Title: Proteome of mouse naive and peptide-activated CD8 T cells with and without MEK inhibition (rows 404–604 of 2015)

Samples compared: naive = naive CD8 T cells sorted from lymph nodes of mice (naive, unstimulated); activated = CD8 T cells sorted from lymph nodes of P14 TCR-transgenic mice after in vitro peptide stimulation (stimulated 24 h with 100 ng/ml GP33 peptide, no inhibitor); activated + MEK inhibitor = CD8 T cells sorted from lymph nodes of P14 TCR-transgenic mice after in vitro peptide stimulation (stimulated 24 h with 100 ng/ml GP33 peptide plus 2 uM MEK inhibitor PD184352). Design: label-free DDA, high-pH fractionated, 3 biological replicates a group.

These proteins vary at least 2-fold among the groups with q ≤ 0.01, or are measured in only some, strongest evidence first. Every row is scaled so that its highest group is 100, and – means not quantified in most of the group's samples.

Eif3m Eukaryotic translation initiation factor 3 subunit M — naive = 22, activated = 100, activated + MEK inhibitor = 69
Cmah Cytidine monophosphate-N-acetylneuraminic acid hydroxylase — naive = 100, activated = 20, activated + MEK inhibitor = 29
Zc3h18 Zinc finger CCCH domain-containing protein 18 — naive = 100, activated = 21, activated + MEK inhibitor = 29
Rrbp1 Ribosome-binding protein 1 — naive = 27, activated = 92, activated + MEK inhibitor = 100
Mcmbp Mini-chromosome maintenance complex-binding protein — naive = 23, activated = 100, activated + MEK inhibitor = 90
Nucks1 Nuclear ubiquitous casein and cyclin-dependent kinase substrate 1 — naive = 100, activated = 16, activated + MEK inhibitor = 11
Rasa3 Ras GTPase-activating protein 3 — naive = 100, activated = 28, activated + MEK inhibitor = 14
Znf598 E3 ubiquitin-protein ligase ZNF598 — naive = 22, activated = 100, activated + MEK inhibitor = 83
G3bp1 Ras GTPase-activating protein-binding protein 1 — naive = 26, activated = 100, activated + MEK inhibitor = 79
Atad1 Outer mitochondrial transmembrane helix translocase — naive = 25, activated = 100, activated + MEK inhibitor = 85
Napa Alpha-soluble NSF attachment protein — naive = 20, activated = 100, activated + MEK inhibitor = 100
Prps2 Ribose-phosphate pyrophosphokinase 2 — naive = 100, activated = 23, activated + MEK inhibitor = 44
Ttr Transthyretin — naive = 100, activated = 21, activated + MEK inhibitor = 18
Rps6 Small ribosomal subunit protein eS6 — naive = 25, activated = 100, activated + MEK inhibitor = 92
Scyl2 SCY1-like protein 2 — naive = 22, activated = 100, activated + MEK inhibitor = 95
Scrib Protein scribble homolog — naive = 23, activated = 100, activated + MEK inhibitor = 82
Sars2 Serine--tRNA ligase, mitochondrial — naive = 100, activated = 25, activated + MEK inhibitor = 20
Scaf11 SR-related CTD-associated factor 11 — naive = 25, activated = 100, activated + MEK inhibitor = 100
Hectd1 E3 ubiquitin-protein ligase HECTD1 — naive = 24, activated = 100, activated + MEK inhibitor = 89
Clpx ATP-dependent clpX-like chaperone, mitochondrial — naive = 26, activated = 100, activated + MEK inhibitor = 82
Arrb2 Beta-arrestin-2 — naive = 100, activated = 33, activated + MEK inhibitor = 24
Rab4b Ras-related protein Rab-4B — naive = 100, activated = 25, activated + MEK inhibitor = 27
Pdha1 Pyruvate dehydrogenase E1 component subunit alpha, somatic form, mitochondrial — naive = 100, activated = 28, activated + MEK inhibitor = 25
Hexb Beta-hexosaminidase subunit beta — naive = 100, activated = 26, activated + MEK inhibitor = 33
Suds3 Sin3 histone deacetylase corepressor complex component SDS3 — naive = 100, activated = 23, activated + MEK inhibitor = 31
Dnajc8 DnaJ homolog subfamily C member 8 — naive = 100, activated = 27, activated + MEK inhibitor = 24
Smarcc1 SWI/SNF complex subunit SMARCC1 — naive = 27, activated = 100, activated + MEK inhibitor = 89
Impdh2 Inosine-5'-monophosphate dehydrogenase 2 — naive = 25, activated = 100, activated + MEK inhibitor = 83
Sdf2l1 Stromal cell-derived factor 2-like protein 1 — naive = 17, activated = 100, activated + MEK inhibitor = 95
Soat1 Sterol O-acyltransferase 1 — naive = 17, activated = 72, activated + MEK inhibitor = 100
Dck Deoxycytidine kinase — naive = 16, activated = 77, activated + MEK inhibitor = 100
Iars1 Isoleucine--tRNA ligase, cytoplasmic — naive = 28, activated = 100, activated + MEK inhibitor = 70
Hmbs Porphobilinogen deaminase — naive = 26, activated = 100, activated + MEK inhibitor = 87
Nfkb2 Nuclear factor NF-kappa-B p100 subunit — naive = 26, activated = 100, activated + MEK inhibitor = 56
Itm2a Integral membrane protein 2A — naive = –, activated = 18, activated + MEK inhibitor = 100
Macroh2a1 Core histone macro-H2A.1 — naive = 100, activated = 24, activated + MEK inhibitor = 30
Pdxdc1 Pyridoxal-dependent decarboxylase domain-containing protein 1 — naive = 17, activated = 100, activated + MEK inhibitor = 89
Cbx1 Chromobox protein homolog 1 — naive = 100, activated = 28, activated + MEK inhibitor = 25
Txndc5 Thioredoxin domain-containing protein 5 — naive = 25, activated = 100, activated + MEK inhibitor = 87
Nckap1l Nck-associated protein 1-like — naive = 100, activated = 27, activated + MEK inhibitor = 32
Dad1 Dolichyl-diphosphooligosaccharide--protein glycosyltransferase subunit DAD1 — naive = 100, activated = 14, activated + MEK inhibitor = 10
Kat7 Histone acetyltransferase KAT7 — naive = 100, activated = 24, activated + MEK inhibitor = 24
Rcn2 Reticulocalbin-2 — naive = 100, activated = 23, activated + MEK inhibitor = 20
Pgp Glycerol-3-phosphate phosphatase — naive = 20, activated = 100, activated + MEK inhibitor = 90
Gart Trifunctional purine biosynthetic protein adenosine-3 — naive = 26, activated = 100, activated + MEK inhibitor = 76
Ppid Peptidyl-prolyl cis-trans isomerase D — naive = 28, activated = 100, activated + MEK inhibitor = 76
Dennd2d DENN domain-containing protein 2D — naive = 100, activated = 27, activated + MEK inhibitor = 28
Sqstm1 Sequestosome-1 — naive = 25, activated = 100, activated + MEK inhibitor = 70
Srsf6 Serine/arginine-rich splicing factor 6 — naive = 100, activated = 28, activated + MEK inhibitor = 28
Psmg1 Proteasome assembly chaperone 1 — naive = 24, activated = 100, activated + MEK inhibitor = 84
Acot7 Cytosolic acyl coenzyme A thioester hydrolase — naive = 25, activated = 100, activated + MEK inhibitor = 91
Atp2a3 Sarcoplasmic/endoplasmic reticulum calcium ATPase 3 — naive = 100, activated = 26, activated + MEK inhibitor = 28
Ociad1 OCIA domain-containing protein 1 — naive = 17, activated = 83, activated + MEK inhibitor = 100
Lias Lipoyl synthase, mitochondrial — naive = 20, activated = 100, activated + MEK inhibitor = 53
Psma4 Proteasome subunit alpha type-4 — naive = 17, activated = 100, activated + MEK inhibitor = 95
Grk2 Beta-adrenergic receptor kinase 1 — naive = 100, activated = 25, activated + MEK inhibitor = 27
Spcs2 Signal peptidase complex subunit 2 — naive = 17, activated = 100, activated + MEK inhibitor = 91
Lrpprc Leucine-rich PPR motif-containing protein, mitochondrial — naive = 29, activated = 97, activated + MEK inhibitor = 100
Mboat7 Membrane-bound acylglycerophosphatidylinositol O-acyltransferase MBOAT7 — naive = 100, activated = 29, activated + MEK inhibitor = 18
Aldh4a1 Delta-1-pyrroline-5-carboxylate dehydrogenase, mitochondrial — naive = 100, activated = 24, activated + MEK inhibitor = 30
Nmi N-myc-interactor — naive = 100, activated = 24, activated + MEK inhibitor = 47
Rbpj Recombining binding protein suppressor of hairless — naive = 22, activated = 100, activated + MEK inhibitor = 26
Rpia Ribose-5-phosphate isomerase — naive = 14, activated = 100, activated + MEK inhibitor = 74
Selenoh Selenoprotein H — naive = 100, activated = 26, activated + MEK inhibitor = 24
Il16 Pro-interleukin-16 — naive = 100, activated = 29, activated + MEK inhibitor = 37
Nr2c2 Nuclear receptor subfamily 2 group C member 2 — naive = 100, activated = 23, activated + MEK inhibitor = 24
Eif4g2 Eukaryotic translation initiation factor 4 gamma 2 — naive = 24, activated = 100, activated + MEK inhibitor = 82
Abcd1 ATP-binding cassette sub-family D member 1 — naive = 100, activated = 26, activated + MEK inhibitor = 31
Irak4 Interleukin-1 receptor-associated kinase 4 — naive = 100, activated = 25, activated + MEK inhibitor = 44
Snap29 Synaptosomal-associated protein 29 — naive = 17, activated = 77, activated + MEK inhibitor = 100
Ppp1r11 E3 ubiquitin-protein ligase PPP1R11 — naive = 100, activated = 17, activated + MEK inhibitor = 11
Ptrh2 Peptidyl-tRNA hydrolase 2, mitochondrial — naive = 23, activated = 85, activated + MEK inhibitor = 100
Rcl1 RNA 3'-terminal phosphate cyclase-like protein — naive = 27, activated = 100, activated + MEK inhibitor = 63
Dera Deoxyribose-phosphate aldolase — naive = 22, activated = 84, activated + MEK inhibitor = 100
Acss2 Acetyl-coenzyme A synthetase, cytoplasmic — naive = 100, activated = 27, activated + MEK inhibitor = 29
Exoc5 Exocyst complex component 5 — naive = 26, activated = 100, activated + MEK inhibitor = 96
Creb1 Cyclic AMP-responsive element-binding protein 1 — naive = 100, activated = 24, activated + MEK inhibitor = 31
Ppa1 Inorganic pyrophosphatase — naive = 22, activated = 100, activated + MEK inhibitor = 95
Arhgef18 Rho guanine nucleotide exchange factor 18 — naive = 100, activated = 28, activated + MEK inhibitor = 36
Epsti1 Epithelial-stromal interaction protein 1 — naive = 100, activated = 9, activated + MEK inhibitor = 10
Dpm1 Dolichol-phosphate mannosyltransferase subunit 1 — naive = 100, activated = 25, activated + MEK inhibitor = 29
Nubp2 Cytosolic Fe-S cluster assembly factor NUBP2 — naive = 28, activated = 100, activated + MEK inhibitor = 98
Slc28a2 Sodium/nucleoside cotransporter 2 — naive = 100, activated = 19, activated + MEK inhibitor = 31
Mphosph10 U3 small nucleolar ribonucleoprotein protein MPP10 — naive = 29, activated = 100, activated + MEK inhibitor = 88
Cyria CYFIP-related Rac1 interactor A — naive = 100, activated = 25, activated + MEK inhibitor = 35
Ttc38 Tetratricopeptide repeat protein 38 — naive = 100, activated = 24, activated + MEK inhibitor = 29
Manba Beta-mannosidase — naive = 100, activated = 26, activated + MEK inhibitor = 27
Nbas Neuroblastoma amplified sequence — naive = 27, activated = 98, activated + MEK inhibitor = 100
Manf Mesencephalic astrocyte-derived neurotrophic factor — naive = 27, activated = 93, activated + MEK inhibitor = 100
Tmf1 TATA element modulatory factor — naive = 16, activated = 100, activated + MEK inhibitor = 81
Dhcr7 7-dehydrocholesterol reductase — naive = 100, activated = 34, activated + MEK inhibitor = 25
Tcf20 Transcription factor 20 — naive = 23, activated = 98, activated + MEK inhibitor = 100
Smarca2 SWI/SNF-related matrix-associated actin-dependent regulator of chromatin subfamily A member 2 — naive = 100, activated = 28, activated + MEK inhibitor = 41
Cmas N-acylneuraminate cytidylyltransferase — naive = 100, activated = 29, activated + MEK inhibitor = 32
Cct6a T-complex protein 1 subunit zeta — naive = 26, activated = 100, activated + MEK inhibitor = 95
Aldh2 Aldehyde dehydrogenase, mitochondrial — naive = 12, activated = 69, activated + MEK inhibitor = 100
Inpp5d Phosphatidylinositol 3,4,5-trisphosphate 5-phosphatase 1 — naive = 100, activated = 29, activated + MEK inhibitor = 39
Scfd1 Sec1 family domain-containing protein 1 — naive = 29, activated = 82, activated + MEK inhibitor = 100
Afg3l1 Mitochondrial inner membrane m-AAA protease component AFG3L1 — naive = 23, activated = 100, activated + MEK inhibitor = 89
Tor1b Torsin-1B — naive = 17, activated = 100, activated + MEK inhibitor = 57
Gemin4 Gem (Nuclear organelle) associated protein 4 — naive = 24, activated = 100, activated + MEK inhibitor = 88
Eef1e1 Eukaryotic translation elongation factor 1 epsilon-1 — naive = 14, activated = 75, activated + MEK inhibitor = 100
Srm Spermidine synthase — naive = 25, activated = 100, activated + MEK inhibitor = 71
Yme1l1 ATP-dependent zinc metalloprotease YME1L1 — naive = 28, activated = 93, activated + MEK inhibitor = 100
Golga2 Golgin subfamily A member 2 — naive = 23, activated = 85, activated + MEK inhibitor = 100
Flot1 Flotillin-1 — naive = 100, activated = 22, activated + MEK inhibitor = 36
Anxa6 Annexin A6 — naive = 100, activated = 29, activated + MEK inhibitor = 40
Hnrnpd Heterogeneous nuclear ribonucleoprotein D0 — naive = 29, activated = 94, activated + MEK inhibitor = 100
LRWD1 Leucine-rich repeat and WD repeat-containing protein 1 — naive = 28, activated = 100, activated + MEK inhibitor = 72
Ago2 Protein argonaute-2 — naive = 100, activated = 34, activated + MEK inhibitor = 26
Noc4l Nucleolar complex protein 4 homolog — naive = 29, activated = 100, activated + MEK inhibitor = 64
Rps19 Small ribosomal subunit protein eS19 — naive = 27, activated = 100, activated + MEK inhibitor = 99
Rel Proto-oncogene c-Rel — naive = 19, activated = 100, activated + MEK inhibitor = 44
Csde1 Cold shock domain-containing protein E1 — naive = 31, activated = 100, activated + MEK inhibitor = 91
Nasp Nuclear autoantigenic sperm protein — naive = 31, activated = 100, activated + MEK inhibitor = 89
Samm50 Sorting and assembly machinery component 50 homolog — naive = 100, activated = 28, activated + MEK inhibitor = 24
Mrps2 Small ribosomal subunit protein uS2m — naive = 23, activated = 100, activated + MEK inhibitor = 81
Fbxo22 F-box only protein 22 — naive = 100, activated = 25, activated + MEK inhibitor = 23
Tiprl TIP41-like protein — naive = 29, activated = 91, activated + MEK inhibitor = 100
Aven Cell death regulator Aven — naive = 27, activated = 100, activated + MEK inhibitor = 78
Znf143 Zinc finger protein 143 — naive = 100, activated = 25, activated + MEK inhibitor = 24
H1-1 Histone H1.1 — naive = 100, activated = 21, activated + MEK inhibitor = 31
Rigi Antiviral innate immune response receptor RIG-I — naive = 100, activated = 26, activated + MEK inhibitor = 28
Nudt16 U8 snoRNA-decapping enzyme — naive = 100, activated = 33, activated + MEK inhibitor = 26
Fam114a2 Protein FAM114A2 — naive = 26, activated = 91, activated + MEK inhibitor = 100
Pals2 Protein PALS2 — naive = 16, activated = 100, activated + MEK inhibitor = 92
Abr Active breakpoint cluster region-related protein — naive = 100, activated = 25, activated + MEK inhibitor = 33
Eif2b3 Translation initiation factor eIF2B subunit gamma — naive = 26, activated = 100, activated + MEK inhibitor = 78
Il2ra Interleukin-2 receptor subunit alpha — naive = –, activated = 100, activated + MEK inhibitor = 19
Gltp Glycolipid transfer protein — naive = 15, activated = 76, activated + MEK inhibitor = 100
Uchl5 Ubiquitin carboxyl-terminal hydrolase isozyme L5 — naive = 29, activated = 100, activated + MEK inhibitor = 75
Clpb Mitochondrial disaggregase — naive = 22, activated = 83, activated + MEK inhibitor = 100
Acap2 Arf-GAP with coiled-coil, ANK repeat and PH domain-containing protein 2 — naive = 100, activated = 29, activated + MEK inhibitor = 32
Cirbp Cold-inducible RNA-binding protein — naive = 100, activated = 30, activated + MEK inhibitor = 44
Mov10 Putative helicase MOV-10 — naive = 100, activated = 24, activated + MEK inhibitor = 37
Uqcrfs1 Cytochrome b-c1 complex subunit Rieske, mitochondrial — naive = 100, activated = 18, activated + MEK inhibitor = 18
Esyt2 Extended synaptotagmin-2 — naive = 100, activated = 29, activated + MEK inhibitor = 35
Tgs1 Trimethylguanosine synthase — naive = 24, activated = 100, activated + MEK inhibitor = 82
Ikbke Inhibitor of nuclear factor kappa-B kinase subunit epsilon — naive = 100, activated = 19, activated + MEK inhibitor = 16
Psmd14 26S proteasome non-ATPase regulatory subunit 14 — naive = 21, activated = 100, activated + MEK inhibitor = 82
Ogfod1 Prolyl 3-hydroxylase OGFOD1 — naive = 100, activated = 35, activated + MEK inhibitor = 27
Traf1 TNF receptor-associated factor 1 — naive = 14, activated = 100, activated + MEK inhibitor = 24
Kyat3 Kynurenine--oxoglutarate transaminase 3 — naive = 20, activated = 71, activated + MEK inhibitor = 100
Tbl2 Transducin beta-like protein 2 — naive = 29, activated = 100, activated + MEK inhibitor = 84
Dek Protein DEK — naive = 100, activated = 27, activated + MEK inhibitor = 28
Ccdc9 Coiled-coil domain-containing protein 9 — naive = 100, activated = 41, activated + MEK inhibitor = 22
Pitpnc1 Cytoplasmic phosphatidylinositol transfer protein 1 — naive = 100, activated = 27, activated + MEK inhibitor = 29
Stk10 Serine/threonine-protein kinase 10 — naive = 100, activated = 32, activated + MEK inhibitor = 34
Hip1r Huntingtin-interacting protein 1-related protein — naive = 29, activated = 45, activated + MEK inhibitor = 100
Nedd1 Protein NEDD1 — naive = 28, activated = 100, activated + MEK inhibitor = 94
Myh9 Myosin-9 — naive = 100, activated = 33, activated + MEK inhibitor = 43
Hnrnpdl Heterogeneous nuclear ribonucleoprotein D-like — naive = 23, activated = 78, activated + MEK inhibitor = 100
Trim21 E3 ubiquitin-protein ligase TRIM21 — naive = 100, activated = 24, activated + MEK inhibitor = 30
Dhx58 ATP-dependent RNA helicase DHX58 — naive = 100, activated = 18, activated + MEK inhibitor = 27
Ncdn Neurochondrin — naive = 17, activated = 100, activated + MEK inhibitor = 45
Dnajc21 DnaJ homolog subfamily C member 21 — naive = 24, activated = 100, activated + MEK inhibitor = 72
Umps Uridine 5'-monophosphate synthase — naive = 31, activated = 100, activated + MEK inhibitor = 80
Zmynd11 Zinc finger MYND domain-containing protein 11 — naive = 100, activated = 26, activated + MEK inhibitor = 34
Ptbp1 Polypyrimidine tract-binding protein 1 — naive = 32, activated = 100, activated + MEK inhibitor = 94
Lonp2 Lon protease homolog 2, peroxisomal — naive = 21, activated = 100, activated + MEK inhibitor = 87
Mak16 Protein MAK16 homolog — naive = 30, activated = 100, activated + MEK inhibitor = 74
Slc12a7 Solute carrier family 12 member 7 — naive = 100, activated = 29, activated + MEK inhibitor = 34
Stmn1 Stathmin — naive = 8, activated = 72, activated + MEK inhibitor = 100
Rcbtb2 RCC1 and BTB domain-containing protein 2 — naive = 100, activated = 16, activated + MEK inhibitor = 31
Ino80 Chromatin-remodeling ATPase INO80 — naive = 100, activated = 27, activated + MEK inhibitor = 25
Macf1 Microtubule-actin cross-linking factor 1, isoforms 1/2/3/4 — naive = 31, activated = 100, activated + MEK inhibitor = 100
Itga4 Integrin alpha-4 — naive = 100, activated = 26, activated + MEK inhibitor = 45
Ptma Prothymosin alpha — naive = 100, activated = 23, activated + MEK inhibitor = 19
Slc3a2 Amino acid transporter heavy chain SLC3A2 — naive = 29, activated = 100, activated + MEK inhibitor = 72
Mia2 Melanoma inhibitory activity protein 2 — naive = 30, activated = 80, activated + MEK inhibitor = 100
Wiz Protein Wiz — naive = 31, activated = 100, activated + MEK inhibitor = 96
Vps72 Vacuolar protein sorting-associated protein 72 homolog — naive = 100, activated = 18, activated + MEK inhibitor = 20
Fkbp8 Peptidyl-prolyl cis-trans isomerase FKBP8 — naive = 29, activated = 100, activated + MEK inhibitor = 94
Tmed7 Transmembrane emp24 domain-containing protein 7 — naive = 100, activated = 30, activated + MEK inhibitor = 24
Cdv3 Protein CDV3 — naive = 26, activated = 100, activated + MEK inhibitor = 77
Znf512 Zinc finger protein 512 — naive = 100, activated = 29, activated + MEK inhibitor = 40
Sgpp1 Sphingosine-1-phosphate phosphatase 1 — naive = 100, activated = 20, activated + MEK inhibitor = 19
Ptprcap Protein tyrosine phosphatase receptor type C-associated protein — naive = 100, activated = 25, activated + MEK inhibitor = 22
Eif4g3 Eukaryotic translation initiation factor 4 gamma 3 — naive = 25, activated = 100, activated + MEK inhibitor = 87
Pml Protein PML — naive = 100, activated = 30, activated + MEK inhibitor = 33
Pacs1 Phosphofurin acidic cluster sorting protein 1 — naive = 100, activated = 25, activated + MEK inhibitor = 35
Selenot Thioredoxin reductase-like selenoprotein T — naive = 100, activated = 21, activated + MEK inhibitor = 39
Eomes Eomesodermin homolog — naive = –, activated = 100, activated + MEK inhibitor = 16
Rpl3 Large ribosomal subunit protein uL3 — naive = 28, activated = 100, activated + MEK inhibitor = 92
Gsr Glutathione reductase, mitochondrial — naive = 100, activated = 30, activated + MEK inhibitor = 31
Tmx3 Protein disulfide-isomerase TMX3 — naive = 100, activated = 25, activated + MEK inhibitor = 36
Noc3l Nucleolar complex protein 3 homolog — naive = 32, activated = 100, activated + MEK inhibitor = 78
Pop1 Processing of precursor 1, ribonuclease P/MRP family, (S. cerevisiae) — naive = 28, activated = 100, activated + MEK inhibitor = 64
Mcm6 DNA replication licensing factor MCM6 — naive = 33, activated = 100, activated + MEK inhibitor = 99
Ppm1a Protein phosphatase 1A — naive = 100, activated = 26, activated + MEK inhibitor = 32
Ngly1 Peptide-N(4)-(N-acetyl-beta-glucosaminyl)asparagine amidase — naive = 100, activated = 32, activated + MEK inhibitor = 31
Cpsf7 Cleavage and polyadenylation specificity factor subunit 7 — naive = 100, activated = 32, activated + MEK inhibitor = 23
Prdx5 Peroxiredoxin-5, mitochondrial — naive = 22, activated = 100, activated + MEK inhibitor = 92
Trnt1 CCA tRNA nucleotidyltransferase 1, mitochondrial — naive = 100, activated = 37, activated + MEK inhibitor = 27
Dynlt1 Dynein light chain Tctex-type 1 — naive = 28, activated = 79, activated + MEK inhibitor = 100
Ube2m NEDD8-conjugating enzyme Ubc12 — naive = 26, activated = 100, activated + MEK inhibitor = 100
Lta4h Leukotriene A-4 hydrolase — naive = 100, activated = 34, activated + MEK inhibitor = 38
P10404 MLV-related proviral Env polyprotein — naive = 19, activated = 100, activated + MEK inhibitor = 46
Gnl3l Guanine nucleotide-binding protein-like 3-like protein — naive = 17, activated = 100, activated + MEK inhibitor = 60
Xpc DNA repair protein complementing XP-C cells homolog — naive = 100, activated = 28, activated + MEK inhibitor = 28
Sp110 Sp110 nuclear body protein — naive = 100, activated = 30, activated + MEK inhibitor = 36